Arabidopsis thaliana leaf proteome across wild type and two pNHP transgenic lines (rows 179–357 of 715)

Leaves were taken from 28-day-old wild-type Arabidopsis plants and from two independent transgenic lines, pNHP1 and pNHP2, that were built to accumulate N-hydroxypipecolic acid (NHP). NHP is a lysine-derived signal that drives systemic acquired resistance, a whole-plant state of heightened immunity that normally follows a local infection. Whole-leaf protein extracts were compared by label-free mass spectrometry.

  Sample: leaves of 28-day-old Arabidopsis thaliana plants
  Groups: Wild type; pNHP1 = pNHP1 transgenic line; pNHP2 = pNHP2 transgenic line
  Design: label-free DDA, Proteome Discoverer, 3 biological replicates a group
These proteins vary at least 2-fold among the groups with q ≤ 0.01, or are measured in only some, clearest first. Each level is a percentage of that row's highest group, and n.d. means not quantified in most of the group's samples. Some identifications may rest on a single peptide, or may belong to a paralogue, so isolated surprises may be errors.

At4g34150 (At4g34150): Wild type = 32, pNHP1 = 95, pNHP2 = 100; Probable xyloglucan endotransglucosylase/hydrolase protein 7 (XTH7): Wild type = 100, pNHP1 = 32, pNHP2 = 34; Glutathione S-transferase F2 (GSTF2): Wild type = 32, pNHP1 = 88, pNHP2 = 100; Cysteine-rich repeat secretory protein 55 (CRRSP55): Wild type = 31, pNHP1 = 94, pNHP2 = 100; GPI-anchored adhesin-like protein (At5g23890): Wild type = 32, pNHP1 = 94, pNHP2 = 100; MAR-binding filament-like protein 1 (MFP1): Wild type = 32, pNHP1 = 100, pNHP2 = 97; Mitogen-activated protein kinase 3 (MPK3): Wild type = 27, pNHP1 = 95, pNHP2 = 100; 5'-adenylylsulfate reductase 2, chloroplastic (APR2): Wild type = 100, pNHP1 = 41, pNHP2 = 34; Probable leucine-rich repeat receptor-like serine/threonine-protein kinase At3g14840 (LRR-RLK): Wild type = 32, pNHP1 = 100, pNHP2 = 97; Ubiquitin C-terminal hydrolase 12 (UBP12): Wild type = 29, pNHP1 = 99, pNHP2 = 100; 1-aminocyclopropane-1-carboxylate oxidase 4 (ACO4): Wild type = 33, pNHP1 = 88, pNHP2 = 100; Wall-associated receptor kinase-like 9 (WAKL9): Wild type = 32, pNHP1 = 86, pNHP2 = 100; Glutathione S-transferase family protein (At4g19880): Wild type = 31, pNHP1 = 90, pNHP2 = 100; ATP synthase subunit c, chloroplastic (atpH): Wild type = 20, pNHP1 = 63, pNHP2 = 100; Alkaline/neutral invertase CINV1 (CINV1): Wild type = 25, pNHP1 = 100, pNHP2 = 91; Berberine bridge enzyme-like 27 (At5g44410): Wild type = 100, pNHP1 = 38, pNHP2 = 32; Cysteine-rich receptor-like protein kinase 11 (CRK11): Wild type = 30, pNHP1 = 94, pNHP2 = 100; Protein disulfide isomerase-like 1-3 (PDIL1-3): Wild type = 33, pNHP1 = 99, pNHP2 = 100; Protein disulfide isomerase-like 1-1 (PDIL1-1): Wild type = 34, pNHP1 = 94, pNHP2 = 100; Ycf3-interacting protein 1, chloroplastic (Y3IP1): Wild type = 19, pNHP1 = 77, pNHP2 = 100; Probably inactive leucine-rich repeat receptor-like protein kinase At5g48380 (At5g48380): Wild type = 31, pNHP1 = 100, pNHP2 = 91; Cathepsin B-like protease 3 (CATHB3): Wild type = 31, pNHP1 = 78, pNHP2 = 100.
Callose synthase 10 (CALS10): Wild type = 32, pNHP1 = 95, pNHP2 = 100; Leucine-rich repeat (LRR) family protein (At1g33610): Wild type = 32, pNHP1 = 96, pNHP2 = 100; Putative cysteine-rich receptor-like protein kinase 9 (CRK9): Wild type = 32, pNHP1 = 95, pNHP2 = 100; MOSC domain-containing protein (At1g30910): Wild type = 100, pNHP1 = 58, pNHP2 = 31; Allene oxide synthase, chloroplastic (CYP74A): Wild type = 100, pNHP1 = 35, pNHP2 = 39; G-type lectin S-receptor-like serine/threonine-protein kinase At1g11330 (At1g11330): Wild type = 31, pNHP1 = 100, pNHP2 = 86; Germin-like protein subfamily 2 member 1 (GLP4): Wild type = 29, pNHP1 = 79, pNHP2 = 100; Protein STRICTOSIDINE SYNTHASE-LIKE 7 (SSL7): Wild type = 27, pNHP1 = 100, pNHP2 = 64; Probable cysteine protease RD21B (RD21B): Wild type = 31, pNHP1 = 100, pNHP2 = 95; 3-hydroxyisobutyryl-CoA hydrolase 1 (CHY1): Wild type = 19, pNHP1 = 27, pNHP2 = 100; 1,4-dihydroxy-2-naphthoyl-CoA thioesterase 1 (DHNAT1): Wild type = 23, pNHP1 = 86, pNHP2 = 100; Expansin-like A1 (EXLA1): Wild type = 100, pNHP1 = 39, pNHP2 = 30; Aspartyl protease AED1 (AED1): Wild type = 35, pNHP1 = 91, pNHP2 = 100; Malonyl-CoA decarboxylase family protein (At4g04320): Wild type = 29, pNHP1 = 96, pNHP2 = 100; Thiamine thiazole synthase, chloroplastic (THI1): Wild type = 100, pNHP1 = 43, pNHP2 = 37; Thioredoxin H2 (TRX2): Wild type = 24, pNHP1 = 83, pNHP2 = 100; Oleoyl-acyl carrier protein thioesterase 2, chloroplastic (FATA2): Wild type = 100, pNHP1 = 53, pNHP2 = 26; Probable pectinesterase/pectinesterase inhibitor 12 (PME12): Wild type = 30, pNHP1 = 86, pNHP2 = 100; PHD finger protein ALFIN-LIKE 3 (AL3): Wild type = 29, pNHP1 = 100, pNHP2 = 87; Mitochondrial fission 1 protein A (FIS1A): Wild type = 20, pNHP1 = 75, pNHP2 = 100; Preprotein translocase subunit SECE1 (SECE1): Wild type = 100, pNHP1 = 55, pNHP2 = 19; E3 ubiquitin-protein ligase RGLG4 (RGLG4): Wild type = 31, pNHP1 = 85, pNHP2 = 100.
Inositol-3-phosphate synthase isozyme 2 (IPS2): Wild type = 100, pNHP1 = 27, pNHP2 = 19; Proton pump-interactor 1 (PPI1): Wild type = 34, pNHP1 = 93, pNHP2 = 100; Mitochondrial uncoupling protein 5 (PUMP5): Wild type = 27, pNHP1 = 92, pNHP2 = 100; Cytochrome c oxidase subunit 5b-1, mitochondrial (COX5B-1): Wild type = 26, pNHP1 = 100, pNHP2 = 87; AT3G28290: Wild type = 100, pNHP1 = 44, pNHP2 = 33; Cell division control protein 48 homolog A (CDC48A): Wild type = 37, pNHP1 = 95, pNHP2 = 100; AT3G07720: Wild type = 37, pNHP1 = 96, pNHP2 = 100; Probable fructokinase-7 (At5g51830): Wild type = 31, pNHP1 = 85, pNHP2 = 100; Xyloglucan endotransglucosylase/hydrolase protein 24 (XTH24): Wild type = 21, pNHP1 = 83, pNHP2 = 100; Allene oxide cyclase 3, chloroplastic (AOC3): Wild type = 32, pNHP1 = 88, pNHP2 = 100; Calcium-dependent protein kinase 29 (CPK29): Wild type = 35, pNHP1 = 82, pNHP2 = 100; Cytochrome b561 and DOMON domain-containing protein At3g07570 (At3g07570): Wild type = 33, pNHP1 = 96, pNHP2 = 100; Probable choline kinase 1 (CK1): Wild type = 29, pNHP1 = 88, pNHP2 = 100; Aquaporin PIP1-3 (PIP1-3): Wild type = 100, pNHP1 = 36, pNHP2 = 37; Probable xyloglucan endotransglucosylase/hydrolase protein 6 (XTH6): Wild type = 100, pNHP1 = 38, pNHP2 = 35; Protein STRICTOSIDINE SYNTHASE-LIKE 12 (SSL12): Wild type = 32, pNHP1 = 90, pNHP2 = 100; Aquaporin PIP2-2 (PIP2-2): Wild type = 100, pNHP1 = 40, pNHP2 = 37; Calcium-dependent protein kinase 3 (CPK3): Wild type = 35, pNHP1 = 87, pNHP2 = 100; Calnexin homolog 2 (At5g07340): Wild type = 29, pNHP1 = 100, pNHP2 = 97; Squalene epoxidase 3 (SQE3): Wild type = 100, pNHP1 = 48, pNHP2 = 26; ABC transporter C family member 1 (ABCC1): Wild type = 30, pNHP1 = 97, pNHP2 = 100; Receptor-like protein 34 (RLP34): Wild type = 29, pNHP1 = 64, pNHP2 = 100.
Cinnamyl alcohol dehydrogenase 5 (CAD5): Wild type = 36, pNHP1 = 87, pNHP2 = 100; Pre-mRNA cleavage factor Im 25 kDa subunit 2 (CFIS2): Wild type = 28, pNHP1 = 79, pNHP2 = 100; GDP-L-galactose phosphorylase 1 (VTC2): Wild type = 86, pNHP1 = 35, pNHP2 = 100; Protochlorophyllide reductase B, chloroplastic (PORB): Wild type = 100, pNHP1 = 43, pNHP2 = 39; Protein of unknown function (DUF2921) (At1g52780): Wild type = 33, pNHP1 = 100, pNHP2 = 89; Syntaxin-121 (SYP121): Wild type = 37, pNHP1 = 87, pNHP2 = 100; Probable N-acetyl-gamma-glutamyl-phosphate reductase, chloroplastic (At2g19940): Wild type = 100, pNHP1 = 41, pNHP2 = 40; Cell division control protein 48 homolog E (CDC48E): Wild type = 38, pNHP1 = 93, pNHP2 = 100; Nudix hydrolase 7 (NUDT7): Wild type = 37, pNHP1 = 92, pNHP2 = 100; Hypersensitive-induced response protein 2 (HIR2): Wild type = 37, pNHP1 = 94, pNHP2 = 100; Aquaporin PIP1-2 (PIP1-2): Wild type = 100, pNHP1 = 41, pNHP2 = 40; Probable pyridoxal 5'-phosphate synthase subunit PDX2 (PDX2): Wild type = 100, pNHP1 = 38, pNHP2 = 36; Bifunctional UDP-glucose 4-epimerase and UDP-xylose 4-epimerase 1 (UGE1): Wild type = 35, pNHP1 = 100, pNHP2 = 84; Naringenin,2-oxoglutarate 3-dioxygenase (F3H): Wild type = 100, pNHP1 = 45, pNHP2 = 24; Aquaporin PIP1-1 (PIP1-1): Wild type = 100, pNHP1 = 37, pNHP2 = 39; Endoglucanase 10 (At1g75680): Wild type = 100, pNHP1 = 40, pNHP2 = 36; Peptidyl-prolyl cis-trans isomerase FKBP62 (FKBP62): Wild type = 39, pNHP1 = 100, pNHP2 = 99; Alcohol dehydrogenase-like 4 (At1g64710): Wild type = 29, pNHP1 = 73, pNHP2 = 100; Inositol-3-phosphate synthase isozyme 1 (IPS1): Wild type = 100, pNHP1 = 40, pNHP2 = 33; Appr-1-p processing enzyme family protein (At2g40600): Wild type = 30, pNHP1 = 100, pNHP2 = 91; Probable NAD(P)H dehydrogenase (quinone) FQR1-like 1 (At4g27270): Wild type = 39, pNHP1 = 84, pNHP2 = 100; Glycine-rich protein (At3g29075): Wild type = 37, pNHP1 = 77, pNHP2 = 100.
Cysteine protease RD19A (RD19A): Wild type = 26, pNHP1 = 87, pNHP2 = 100; Subtilisin-like protease SBT2.6 (SBT2.6): Wild type = 100, pNHP1 = 48, pNHP2 = 41; Peroxidase 42 (PER42): Wild type = 100, pNHP1 = 43, pNHP2 = 40; Vesicle-associated protein 1-2 (PVA12): Wild type = 34, pNHP1 = 88, pNHP2 = 100; F28K20.6 protein (At1g31130): Wild type = 36, pNHP1 = 100, pNHP2 = 98; E3 ubiquitin-protein ligase HOS1 (HOS1): Wild type = 34, pNHP1 = 90, pNHP2 = 100; Superoxide dismutase [Cu-Zn] 3 (CSD3): Wild type = 36, pNHP1 = 100, pNHP2 = 77; Embryonic abundant protein-like (AT3G54150): Wild type = 37, pNHP1 = 97, pNHP2 = 100; Superoxide dismutase [Fe] 2, chloroplastic (FSD2): Wild type = 39, pNHP1 = 93, pNHP2 = 100; Secretory carrier-associated membrane protein 3 (SCAMP3): Wild type = 36, pNHP1 = 97, pNHP2 = 100; (thale cress) hypothetical protein (At2g34560): Wild type = 100, pNHP1 = 43, pNHP2 = 43; 3',5'-bisphosphate nucleotidase 2 (SAL2): Wild type = 41, pNHP1 = 100, pNHP2 = 100; Protein DNA-DAMAGE INDUCIBLE 1 (DDI1): Wild type = 100, pNHP1 = 46, pNHP2 = 42; Heat shock protein 90-5, chloroplastic (HSP90-5): Wild type = 36, pNHP1 = 100, pNHP2 = 76; DnaJ protein ERDJ2B (ERDJ2B): Wild type = 32, pNHP1 = 100, pNHP2 = 83; Metacaspase-1 (AMC1): Wild type = 32, pNHP1 = 100, pNHP2 = 58; Calcium-binding EF hand family protein (At1g20760): Wild type = 27, pNHP1 = 72, pNHP2 = 100; Beta-hexosaminidase 1 (HEXO1): Wild type = 28, pNHP1 = 93, pNHP2 = 100; AT3G15480: Wild type = 100, pNHP1 = 41, pNHP2 = 51; S-adenosyl-L-methionine-dependent methyltransferases superfamily protein (At1g55450): Wild type = 40, pNHP1 = 97, pNHP2 = 100; 5-formyltetrahydrofolate cyclo-ligase, mitochondrial (5FCL): Wild type = 100, pNHP1 = 40, pNHP2 = 31; Shikimate kinase 2, chloroplastic (SK2): Wild type = 100, pNHP1 = 41, pNHP2 = 40.
Low-temperature-induced 78 kDa protein (RD29A): Wild type = 100, pNHP1 = 23, pNHP2 = 28; AT5G62720: Wild type = 24, pNHP1 = 82, pNHP2 = 100; Calcium-transporting ATPase 2, plasma membrane-type (ACA2): Wild type = 39, pNHP1 = 100, pNHP2 = 98; Histidine--tRNA ligase, chloroplastic/mitochondrial (At3g46100): Wild type = 34, pNHP1 = 98, pNHP2 = 100; Phospholipase D gamma 1 (PLDGAMMA1): Wild type = 32, pNHP1 = 100, pNHP2 = 76; Sister chromatid cohesion protein PDS5 homolog C (PDS5C): Wild type = 28, pNHP1 = 100, pNHP2 = 83; Heavy metal-associated isoprenylated plant protein 7 (HIPP07): Wild type = 100, pNHP1 = 40, pNHP2 = 49; Asparagine synthetase [glutamine-hydrolyzing] 2 (ASN2): Wild type = 100, pNHP1 = 45, pNHP2 = 46; NAD(P)-binding Rossmann-fold superfamily protein (At4g33360): Wild type = 37, pNHP1 = 100, pNHP2 = 94; Phenylcoumaran benzylic ether reductase 1 (PCBER1): Wild type = 39, pNHP1 = 100, pNHP2 = 94; Probable acyl-activating enzyme 5, peroxisomal (AAE5): Wild type = 39, pNHP1 = 100, pNHP2 = 95; Probable transcription factor At1g61730 (At1g61730): Wild type = 27, pNHP1 = 100, pNHP2 = 78; Mechanosensitive ion channel protein 1, mitochondrial (MSL1): Wild type = 28, pNHP1 = 100, pNHP2 = 67; Translation initiation factor eIF2B subunit beta (At3g07300): Wild type = 24, pNHP1 = 100, pNHP2 = 97; Binding protein (AT3G06670): Wild type = 30, pNHP1 = 100, pNHP2 = 84; Ribosomal protein S21 family protein (AT3G27160): Wild type = 100, pNHP1 = 44, pNHP2 = 43; Glycosyl hydrolase family 81 protein (At5g15870): Wild type = 100, pNHP1 = 43, pNHP2 = 46; Protein SIEVE ELEMENT OCCLUSION B (SEOB): Wild type = 100, pNHP1 = 52, pNHP2 = 32; Uncharacterized protein At2g30720 (At2g30720): Wild type = 100, pNHP1 = 36, pNHP2 = 43; Thioredoxin superfamily protein (At5g65840): Wild type = 100, pNHP1 = 43, pNHP2 = 44; Protein disulfide isomerase-like 1-4 (PDIL1-4): Wild type = 40, pNHP1 = 97, pNHP2 = 100; Nodulin-related protein 2 (At1g13930): Wild type = 100, pNHP1 = 45, pNHP2 = 44.
Uncharacterized GPI-anchored protein At3g06035 (At3g06035): Wild type = 100, pNHP1 = 51, pNHP2 = 41; Glutathione S-transferase Z1 (GSTZ1): Wild type = 40, pNHP1 = 89, pNHP2 = 100; 26S proteasome non-ATPase regulatory subunit 2 homolog B (RPN1B): Wild type = 40, pNHP1 = 100, pNHP2 = 100; Lectin-like protein At3g16530 (At3g16530): Wild type = 41, pNHP1 = 88, pNHP2 = 100; MA3 DOMAIN-CONTAINING TRANSLATION REGULATORY FACTOR 3 (MRF3): Wild type = 41, pNHP1 = 100, pNHP2 = 78; Cytochrome P450 71B23 (CYP71B23): Wild type = 34, pNHP1 = 84, pNHP2 = 100; Endochitinase At2g43590 (At2g43590): Wild type = 47, pNHP1 = 100, pNHP2 = 35; Phosphoglycerate mutase family protein (At3g60415): Wild type = 42, pNHP1 = 95, pNHP2 = 100; Glycine-rich RNA-binding protein RZ1A (RZ1A): Wild type = 33, pNHP1 = 74, pNHP2 = 100; Cold-responsive protein kinase 1 (CRPK1): Wild type = 38, pNHP1 = 100, pNHP2 = 86; Defensin-like protein 197 (ATTI6): Wild type = 100, pNHP1 = 40, pNHP2 = 46; Pre-mRNA-processing-splicing factor 8A (PRP8A): Wild type = 38, pNHP1 = 95, pNHP2 = 100; Heat shock protein 90-2 (HSP90-2): Wild type = 43, pNHP1 = 100, pNHP2 = 94; Glutathione S-transferase DHAR1, mitochondrial (DHAR1): Wild type = 100, pNHP1 = 47, pNHP2 = 52; Cysteine-rich receptor-like protein kinase 10 (CRK10): Wild type = 41, pNHP1 = 90, pNHP2 = 100; Glucose-6-phosphate 1-epimerase (At4g25900): Wild type = 43, pNHP1 = 88, pNHP2 = 100; Ternary complex factor MIP1, leucine-zipper (At5g66600): Wild type = 100, pNHP1 = 34, pNHP2 = 36; ATP-dependent Clp protease ATP-binding subunit (At5g62140): Wild type = 100, pNHP1 = 47, pNHP2 = 44; Glucan endo-1,3-beta-glucosidase 7 (At4g34480): Wild type = 41, pNHP1 = 89, pNHP2 = 100; Inositol phosphorylceramide glucuronosyltransferase 1 (IPUT1): Wild type = 38, pNHP1 = 90, pNHP2 = 100; 3-ketoacyl-CoA thiolase 5, peroxisomal (KAT5): Wild type = 100, pNHP1 = 49, pNHP2 = 46; Palmitoyl-monogalactosyldiacylglycerol delta-7 desaturase, chloroplastic (ADS3): Wild type = 100, pNHP1 = 59, pNHP2 = 40.
UDP-glycosyltransferase 92A1 (UGT92A1): Wild type = 37, pNHP1 = 100, pNHP2 = 99; SOUL heme-binding family protein (AT2G37970): Wild type = 43, pNHP1 = 84, pNHP2 = 100; ALA-interacting subunit 1 (ALIS1): Wild type = 37, pNHP1 = 97, pNHP2 = 100; Linoleate 9S-lipoxygenase 1 (LOX1): Wild type = 32, pNHP1 = 100, pNHP2 = 77; Probable serine/threonine-protein kinase PBL19 (PBL19): Wild type = 38, pNHP1 = 100, pNHP2 = 86; Isoflavone reductase homolog P3 (At1g75280): Wild type = 100, pNHP1 = 54, pNHP2 = 47; ARM repeat superfamily protein (At1g65220): Wild type = 35, pNHP1 = 100, pNHP2 = 85; Inactive LRR receptor-like serine/threonine-protein kinase BIR2 (BIR2): Wild type = 34, pNHP1 = 100, pNHP2 = 94; Methionine aminopeptidase 2B (MAP2B): Wild type = 100, pNHP1 = 28, pNHP2 = 27; Putative elongation factor TypA-like SVR3, chloroplastic (SVR3): Wild type = 100, pNHP1 = 53, pNHP2 = 47; Flavonol synthase/flavanone 3-hydroxylase (FLS1): Wild type = 100, pNHP1 = 42, pNHP2 = 35; (thale cress) hypothetical protein (At1g05270): Wild type = 33, pNHP1 = 98, pNHP2 = 100; Xyloglucan endotransglucosylase/hydrolase protein 4 (XTH4): Wild type = 100, pNHP1 = 45, pNHP2 = 49; AAA-type ATPase family protein (At5g16930): Wild type = 100, pNHP1 = 51, pNHP2 = 43; Cinnamyl alcohol dehydrogenase 7 (CAD7): Wild type = 100, pNHP1 = 48, pNHP2 = 51; AT5G37360: Wild type = 100, pNHP1 = 48, pNHP2 = 48; Cysteine-rich receptor-like protein kinase 41 (CRK41): Wild type = 34, pNHP1 = 94, pNHP2 = 100; Protein CELLULOSE SYNTHASE INTERACTIVE 1 (CSI1): Wild type = 100, pNHP1 = 65, pNHP2 = 36; Thylakoid membrane protein TERC, chloroplastic (TERC): Wild type = 38, pNHP1 = 96, pNHP2 = 100; Dihydropyrimidine dehydrogenase (NADP(+)), chloroplastic (PYD1): Wild type = 40, pNHP1 = 86, pNHP2 = 100; Reticulon-like protein B1 (RTNLB1): Wild type = 42, pNHP1 = 90, pNHP2 = 100; Sirohydrochlorin ferrochelatase, chloroplastic (SIRB): Wild type = 31, pNHP1 = 94, pNHP2 = 100.
Phosphoethanolamine N-methyltransferase 2 (NMT2): Wild type = 100, pNHP1 = 48, pNHP2 = 46; Ribosomal protein L25/Gln-tRNA synthetase, anti-codon-binding domain-containing protein (At4g23620): Wild type = 38, pNHP1 = 100, pNHP2 = 94; Cysteine proteinase inhibitor 3 (CYS3): Wild type = 100, pNHP1 = 43, pNHP2 = 43.